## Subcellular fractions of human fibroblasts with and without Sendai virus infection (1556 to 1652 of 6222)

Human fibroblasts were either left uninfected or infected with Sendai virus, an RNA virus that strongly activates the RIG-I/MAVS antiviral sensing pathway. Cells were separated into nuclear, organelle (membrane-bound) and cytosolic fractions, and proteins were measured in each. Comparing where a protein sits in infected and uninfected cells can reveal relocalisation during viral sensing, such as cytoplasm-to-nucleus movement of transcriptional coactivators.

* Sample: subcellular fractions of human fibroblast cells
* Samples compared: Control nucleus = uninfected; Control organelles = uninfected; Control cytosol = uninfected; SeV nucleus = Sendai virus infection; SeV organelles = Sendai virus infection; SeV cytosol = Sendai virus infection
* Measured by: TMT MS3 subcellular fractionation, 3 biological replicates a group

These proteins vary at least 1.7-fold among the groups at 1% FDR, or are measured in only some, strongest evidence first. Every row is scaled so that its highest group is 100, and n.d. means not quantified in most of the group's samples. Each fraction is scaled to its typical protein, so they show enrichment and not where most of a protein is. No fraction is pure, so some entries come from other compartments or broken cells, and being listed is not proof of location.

Large ribosomal subunit protein uL10m (MRPL10): Control nucleus = 82, Control organelles = 100, Control cytosol = 20, SeV nucleus = 75, SeV organelles = 91, SeV cytosol = 19; Mitogen-activated protein kinase kinase kinase 7 (MAP3K7): Control nucleus = 21, Control organelles = 31, Control cytosol = 87, SeV nucleus = 18, SeV organelles = 28, SeV cytosol = 100; Chromatin accessibility complex protein 1 (CHRAC1): Control nucleus = 69, Control organelles = 19, Control cytosol = 100, SeV nucleus = 82, SeV organelles = 19, SeV cytosol = 93; Heterogeneous nuclear ribonucleoprotein R (HNRNPR): Control nucleus = 100, Control organelles = 38, Control cytosol = 25, SeV nucleus = 96, SeV organelles = 33, SeV cytosol = 22; Golgi apparatus protein 1 (GLG1): Control nucleus = 37, Control organelles = 100, Control cytosol = 20, SeV nucleus = 40, SeV organelles = 93, SeV cytosol = 18; Large ribosomal subunit protein mL54 (MRPL54): Control nucleus = 92, Control organelles = 100, Control cytosol = 17, SeV nucleus = 92, SeV organelles = 98, SeV cytosol = 14; Carnitine O-palmitoyltransferase 1, liver isoform (CPT1A): Control nucleus = 67, Control organelles = 92, Control cytosol = 21, SeV nucleus = 72, SeV organelles = 100, SeV cytosol = 20; Chromodomain Y-like protein (CDYL): Control nucleus = 88, Control organelles = 17, Control cytosol = 18, SeV nucleus = 100, SeV organelles = 16, SeV cytosol = 16; Ankyrin repeat domain-containing protein 13A (ANKRD13A): Control nucleus = 17, Control organelles = 30, Control cytosol = 96, SeV nucleus = 19, SeV organelles = 33, SeV cytosol = 100; RNA-binding protein 10 (RBM10): Control nucleus = 90, Control organelles = 20, Control cytosol = 26, SeV nucleus = 100, SeV organelles = 21, SeV cytosol = 24; Interleukin enhancer-binding factor 3 (ILF3): Control nucleus = 100, Control organelles = 31, Control cytosol = 22, SeV nucleus = 98, SeV organelles = 26, SeV cytosol = 20; V-type proton ATPase subunit H (ATP6V1H): Control nucleus = 20, Control organelles = 39, Control cytosol = 98, SeV nucleus = 23, SeV organelles = 42, SeV cytosol = 100; Pre-mRNA 3'-end-processing factor FIP1 (FIP1L1): Control nucleus = 100, Control organelles = 22, Control cytosol = 28, SeV nucleus = 98, SeV organelles = 18, SeV cytosol = 30; Ataxin-7 (ATXN7): Control nucleus = 100, Control organelles = 31, Control cytosol = 13, SeV nucleus = 98, SeV organelles = 20, SeV cytosol = 12; Ubiquitin-conjugating enzyme E2 Z (UBE2Z): Control nucleus = 14, Control organelles = 21, Control cytosol = 93, SeV nucleus = 16, SeV organelles = 25, SeV cytosol = 100; Methyl-CpG-binding domain protein 4 (MBD4): Control nucleus = 98, Control organelles = 18, Control cytosol = 25, SeV nucleus = 100, SeV organelles = 17, SeV cytosol = 22; Autophagy-related protein 2 homolog B (ATG2B): Control nucleus = 17, Control organelles = 25, Control cytosol = 94, SeV nucleus = 17, SeV organelles = 29, SeV cytosol = 100; Golgi-resident adenosine 3',5'-bisphosphate 3'-phosphatase (BPNT2): Control nucleus = 44, Control organelles = 98, Control cytosol = 20, SeV nucleus = 43, SeV organelles = 100, SeV cytosol = 18; Ubiquinol-cytochrome c reductase complex assembly factor 2 (UQCC2): Control nucleus = 76, Control organelles = 100, Control cytosol = 12, SeV nucleus = 67, SeV organelles = 74, SeV cytosol = 14; PTB domain-containing engulfment adapter protein 1 (GULP1): Control nucleus = 57, Control organelles = 100, Control cytosol = 21, SeV nucleus = 56, SeV organelles = 95, SeV cytosol = 21; Quinone oxidoreductase-like protein 1 (CRYZL1): Control nucleus = 20, Control organelles = 47, Control cytosol = 95, SeV nucleus = 21, SeV organelles = 45, SeV cytosol = 100; DNA polymerase alpha subunit B (POLA2): Control nucleus = 42, Control organelles = 17, Control cytosol = 91, SeV nucleus = 39, SeV organelles = 16, SeV cytosol = 100; DNA replication licensing factor MCM7 (MCM7): Control nucleus = 100, Control organelles = 24, Control cytosol = 82, SeV nucleus = 95, SeV organelles = 23, SeV cytosol = 90; tRNA selenocysteine 1-associated protein 1 (TRNAU1AP): Control nucleus = 49, Control organelles = 17, Control cytosol = 93, SeV nucleus = 44, SeV organelles = 17, SeV cytosol = 100; Mitogen-activated protein kinase kinase kinase 3 (MAP3K3): Control nucleus = 18, Control organelles = 29, Control cytosol = 97, SeV nucleus = 18, SeV organelles = 32, SeV cytosol = 100; Cytochrome c oxidase subunit 6C (COX6C): Control nucleus = 94, Control organelles = 100, Control cytosol = 13, SeV nucleus = 80, SeV organelles = 87, SeV cytosol = 12; Immunoglobulin-binding protein 1 (IGBP1): Control nucleus = 18, Control organelles = 24, Control cytosol = 95, SeV nucleus = 21, SeV organelles = 24, SeV cytosol = 100.
SH2/SH3 adapter protein NCK1 (NCK1): Control nucleus = 19, Control organelles = 28, Control cytosol = 93, SeV nucleus = 15, SeV organelles = 25, SeV cytosol = 100; DNA-directed RNA polymerase II subunit GRINL1A (POLR2M): Control nucleus = 15, Control organelles = 22, Control cytosol = 97, SeV nucleus = 15, SeV organelles = 26, SeV cytosol = 100; Thy-1 membrane glycoprotein (THY1): Control nucleus = 68, Control organelles = 100, Control cytosol = 20, SeV nucleus = 63, SeV organelles = 98, SeV cytosol = 17; Endophilin-B1 (SH3GLB1): Control nucleus = 20, Control organelles = 61, Control cytosol = 96, SeV nucleus = 20, SeV organelles = 58, SeV cytosol = 100; Fos-related antigen 1 (FOSL1): Control nucleus = 97, Control organelles = 21, Control cytosol = 41, SeV nucleus = 100, SeV organelles = 17, SeV cytosol = 22; Sedoheptulokinase (SHPK): Control nucleus = 10, Control organelles = 13, Control cytosol = 93, SeV nucleus = 11, SeV organelles = 14, SeV cytosol = 100; DNA replication complex GINS protein SLD5 (GINS4): Control nucleus = 19, Control organelles = 10, Control cytosol = 97, SeV nucleus = 16, SeV organelles = 10, SeV cytosol = 100; Alpha-mannosidase 2 (MAN2A1): Control nucleus = 46, Control organelles = 100, Control cytosol = 19, SeV nucleus = 41, SeV organelles = 92, SeV cytosol = 18; Kinesin-like protein KIF20B (KIF20B): Control nucleus = 95, Control organelles = 27, Control cytosol = 24, SeV nucleus = 100, SeV organelles = 21, SeV cytosol = 20; Phospholipid-transporting ATPase IG (ATP11C): Control nucleus = 65, Control organelles = 95, Control cytosol = 23, SeV nucleus = 65, SeV organelles = 100, SeV cytosol = 22; DIS3-like exonuclease 2 (DIS3L2): Control nucleus = 14, Control organelles = 22, Control cytosol = 91, SeV nucleus = 14, SeV organelles = 22, SeV cytosol = 100; Vesicle-associated membrane protein 3 (VAMP3): Control nucleus = 41, Control organelles = 90, Control cytosol = 20, SeV nucleus = 44, SeV organelles = 100, SeV cytosol = 16; Prefoldin subunit 1 (PFDN1): Control nucleus = 19, Control organelles = 28, Control cytosol = 99, SeV nucleus = 17, SeV organelles = 30, SeV cytosol = 100; ESF1 homolog (ESF1): Control nucleus = 100, Control organelles = 22, Control cytosol = 33, SeV nucleus = 93, SeV organelles = 20, SeV cytosol = 32; Serine/threonine-protein kinase PAK 3 (PAK3): Control nucleus = 19, Control organelles = 31, Control cytosol = 100, SeV nucleus = 17, SeV organelles = 33, SeV cytosol = 89; NADH dehydrogenase [ubiquinone] 1 alpha subcomplex subunit 5 (NDUFA5): Control nucleus = 78, Control organelles = 100, Control cytosol = 10, SeV nucleus = 67, SeV organelles = 85, SeV cytosol = 9; RNA polymerase II subunit A C-terminal domain phosphatase (CTDP1): Control nucleus = 71, Control organelles = 23, Control cytosol = 93, SeV nucleus = 64, SeV organelles = 24, SeV cytosol = 100; Interferon-induced GTP-binding protein Mx1 (MX1): Control nucleus = 10, Control organelles = 10, Control cytosol = 16, SeV nucleus = 17, SeV organelles = 25, SeV cytosol = 100; Surfeit locus protein 6 (SURF6): Control nucleus = 100, Control organelles = 17, Control cytosol = 13, SeV nucleus = 93, SeV organelles = 15, SeV cytosol = 9; ATP-dependent RNA helicase SUPV3L1, mitochondrial (SUPV3L1): Control nucleus = 62, Control organelles = 100, Control cytosol = 21, SeV nucleus = 59, SeV organelles = 85, SeV cytosol = 18; Coatomer subunit gamma-2 (COPG2): Control nucleus = 20, Control organelles = 27, Control cytosol = 93, SeV nucleus = 22, SeV organelles = 31, SeV cytosol = 100; Transcription factor BTF3 homolog 4 (BTF3L4): Control nucleus = 20, Control organelles = 30, Control cytosol = 95, SeV nucleus = 19, SeV organelles = 33, SeV cytosol = 100; Ubiquitin carboxyl-terminal hydrolase 4 (USP4): Control nucleus = 16, Control organelles = 15, Control cytosol = 100, SeV nucleus = 15, SeV organelles = 17, SeV cytosol = 94; Hemagglutinin-neuraminidase (HN) from Sendai virus: Control nucleus = 11, Control organelles = 10, Control cytosol = 18, SeV nucleus = 60, SeV organelles = 100, SeV cytosol = 20; Coatomer subunit zeta-2 (COPZ2): Control nucleus = 14, Control organelles = 21, Control cytosol = 100, SeV nucleus = 14, SeV organelles = 22, SeV cytosol = 94; Death-inducer obliterator 1 (DIDO1): Control nucleus = 100, Control organelles = 22, Control cytosol = 15, SeV nucleus = 89, SeV organelles = 16, SeV cytosol = 14; RNA cytosine C(5)-methyltransferase NSUN2 (NSUN2): Control nucleus = 51, Control organelles = 23, Control cytosol = 92, SeV nucleus = 48, SeV organelles = 23, SeV cytosol = 100.
RNA helicase aquarius (AQR): Control nucleus = 91, Control organelles = 27, Control cytosol = 24, SeV nucleus = 100, SeV organelles = 22, SeV cytosol = 21; Cell growth-regulating nucleolar protein (LYAR): Control nucleus = 83, Control organelles = 22, Control cytosol = 17, SeV nucleus = 100, SeV organelles = 20, SeV cytosol = 13; Heterogeneous nuclear ribonucleoprotein F (HNRNPF): Control nucleus = 93, Control organelles = 22, Control cytosol = 89, SeV nucleus = 84, SeV organelles = 22, SeV cytosol = 100; ER membrane protein complex subunit 2 (EMC2): Control nucleus = 79, Control organelles = 100, Control cytosol = 19, SeV nucleus = 81, SeV organelles = 98, SeV cytosol = 20; Methyl-CpG-binding protein 2 (MECP2): Control nucleus = 78, Control organelles = 16, Control cytosol = 18, SeV nucleus = 100, SeV organelles = 15, SeV cytosol = 14; Pre-mRNA-splicing factor SPF27 (BCAS2): Control nucleus = 100, Control organelles = 25, Control cytosol = 17, SeV nucleus = 92, SeV organelles = 17, SeV cytosol = 15; Calcium/calmodulin-dependent protein kinase kinase 1 (CAMKK1): Control nucleus = 12, Control organelles = 30, Control cytosol = 98, SeV nucleus = 13, SeV organelles = 27, SeV cytosol = 100; Heme oxygenase 1 (HMOX1): Control nucleus = 96, Control organelles = 100, Control cytosol = 17, SeV nucleus = 89, SeV organelles = 93, SeV cytosol = 15; Negative elongation factor A (NELFA): Control nucleus = 100, Control organelles = 16, Control cytosol = 18, SeV nucleus = 93, SeV organelles = 15, SeV cytosol = 17; Protein LTV1 homolog (LTV1): Control nucleus = 17, Control organelles = 28, Control cytosol = 98, SeV nucleus = 17, SeV organelles = 30, SeV cytosol = 100; U2 small nuclear ribonucleoprotein A' (SNRPA1): Control nucleus = 100, Control organelles = 26, Control cytosol = 21, SeV nucleus = 100, SeV organelles = 22, SeV cytosol = 19; Palmitoyltransferase ZDHHC13 (ZDHHC13): Control nucleus = 45, Control organelles = 100, Control cytosol = 18, SeV nucleus = 45, SeV organelles = 94, SeV cytosol = 16; Transmembrane 9 superfamily member 3 (TM9SF3): Control nucleus = 44, Control organelles = 100, Control cytosol = 18, SeV nucleus = 42, SeV organelles = 96, SeV cytosol = 17; cAMP-dependent protein kinase catalytic subunit alpha (PRKACA): Control nucleus = 16, Control organelles = 18, Control cytosol = 95, SeV nucleus = 16, SeV organelles = 18, SeV cytosol = 100; SWI/SNF-related matrix-associated actin-dependent regulator of chromatin subfamily D member 3 (SMARCD3): Control nucleus = 88, Control organelles = 22, Control cytosol = 12, SeV nucleus = 100, SeV organelles = 16, SeV cytosol = 11; GRAM domain-containing protein 2B (GRAMD2B): Control nucleus = 62, Control organelles = 100, Control cytosol = 15, SeV nucleus = 59, SeV organelles = 91, SeV cytosol = 13; ATPase GET3 (GET3): Control nucleus = 22, Control organelles = 28, Control cytosol = 95, SeV nucleus = 21, SeV organelles = 31, SeV cytosol = 100; Transcriptional repressor p66-alpha (GATAD2A): Control nucleus = 100, Control organelles = 23, Control cytosol = 24, SeV nucleus = 95, SeV organelles = 21, SeV cytosol = 22; Phosphatidate cytidylyltransferase, mitochondrial (TAMM41): Control nucleus = 71, Control organelles = 96, Control cytosol = 15, SeV nucleus = 68, SeV organelles = 100, SeV cytosol = 15; Polyadenylate-binding protein-interacting protein 2 (PAIP2): Control nucleus = 16, Control organelles = 25, Control cytosol = 100, SeV nucleus = 17, SeV organelles = 30, SeV cytosol = 79; Centrosomal protein of 170 kDa (CEP170): Control nucleus = 21, Control organelles = 34, Control cytosol = 91, SeV nucleus = 22, SeV organelles = 37, SeV cytosol = 100; Small ribosomal subunit protein mS33 (MRPS33): Control nucleus = 74, Control organelles = 100, Control cytosol = 17, SeV nucleus = 68, SeV organelles = 86, SeV cytosol = 18; Glycoprotein endo-alpha-1,2-mannosidase (MANEA): Control nucleus = 41, Control organelles = 100, Control cytosol = 14, SeV nucleus = 44, SeV organelles = 80, SeV cytosol = 16; Proton-coupled zinc antiporter SLC30A5 (SLC30A5): Control nucleus = 32, Control organelles = 100, Control cytosol = 13, SeV nucleus = 41, SeV organelles = 89, SeV cytosol = 11; Acyl-protein thioesterase 1 (LYPLA1): Control nucleus = 20, Control organelles = 33, Control cytosol = 100, SeV nucleus = 21, SeV organelles = 30, SeV cytosol = 96; Large ribosomal subunit protein mL44 (MRPL44): Control nucleus = 85, Control organelles = 100, Control cytosol = 18, SeV nucleus = 71, SeV organelles = 84, SeV cytosol = 17; Platelet-derived growth factor receptor beta (PDGFRB): Control nucleus = 59, Control organelles = 100, Control cytosol = 23, SeV nucleus = 58, SeV organelles = 95, SeV cytosol = 23.
Proteasome activator complex subunit 4 (PSME4): Control nucleus = 35, Control organelles = 22, Control cytosol = 92, SeV nucleus = 36, SeV organelles = 23, SeV cytosol = 100; Cyclin-dependent kinase 6 (CDK6): Control nucleus = 18, Control organelles = 29, Control cytosol = 100, SeV nucleus = 17, SeV organelles = 28, SeV cytosol = 100; ATP synthase F(1) complex subunit alpha, mitochondrial (ATP5F1A): Control nucleus = 75, Control organelles = 100, Control cytosol = 20, SeV nucleus = 67, SeV organelles = 91, SeV cytosol = 21; Heterogeneous nuclear ribonucleoprotein A1 (HNRNPA1): Control nucleus = 91, Control organelles = 23, Control cytosol = 23, SeV nucleus = 100, SeV organelles = 18, SeV cytosol = 20; Golgi reassembly-stacking protein 2 (GORASP2): Control nucleus = 19, Control organelles = 30, Control cytosol = 100, SeV nucleus = 20, SeV organelles = 31, SeV cytosol = 83; Transmembrane and ubiquitin-like domain-containing protein 2 (TMUB2): Control nucleus = 72, Control organelles = 95, Control cytosol = 17, SeV nucleus = 73, SeV organelles = 100, SeV cytosol = 16; Protein CIP2A (CIP2A): Control nucleus = 18, Control organelles = 37, Control cytosol = 99, SeV nucleus = 15, SeV organelles = 35, SeV cytosol = 100; Glutamate dehydrogenase 1, mitochondrial (GLUD1): Control nucleus = 69, Control organelles = 100, Control cytosol = 21, SeV nucleus = 66, SeV organelles = 89, SeV cytosol = 23; U3 small nucleolar ribonucleoprotein protein MPP10 (MPHOSPH10): Control nucleus = 92, Control organelles = 18, Control cytosol = 18, SeV nucleus = 100, SeV organelles = 15, SeV cytosol = 15; Dynamin-binding protein (DNMBP): Control nucleus = 20, Control organelles = 45, Control cytosol = 100, SeV nucleus = 23, SeV organelles = 46, SeV cytosol = 93; Nuclear receptor corepressor 2 (NCOR2): Control nucleus = 100, Control organelles = 25, Control cytosol = 27, SeV nucleus = 97, SeV organelles = 21, SeV cytosol = 25; Exosome complex component RRP42 (EXOSC7): Control nucleus = 100, Control organelles = 23, Control cytosol = 58, SeV nucleus = 93, SeV organelles = 20, SeV cytosol = 57; Splicing factor C9orf78 (C9orf78): Control nucleus = 46, Control organelles = 16, Control cytosol = 87, SeV nucleus = 42, SeV organelles = 16, SeV cytosol = 100; Core histone macro-H2A.1 (MACROH2A1): Control nucleus = 95, Control organelles = 21, Control cytosol = 17, SeV nucleus = 100, SeV organelles = 15, SeV cytosol = 17; Beta-1,4-galactosyltransferase 7 (B4GALT7): Control nucleus = 39, Control organelles = 100, Control cytosol = 19, SeV nucleus = 42, SeV organelles = 91, SeV cytosol = 20; Chromobox protein homolog 1 (CBX1): Control nucleus = 91, Control organelles = 14, Control cytosol = 94, SeV nucleus = 90, SeV organelles = 14, SeV cytosol = 100.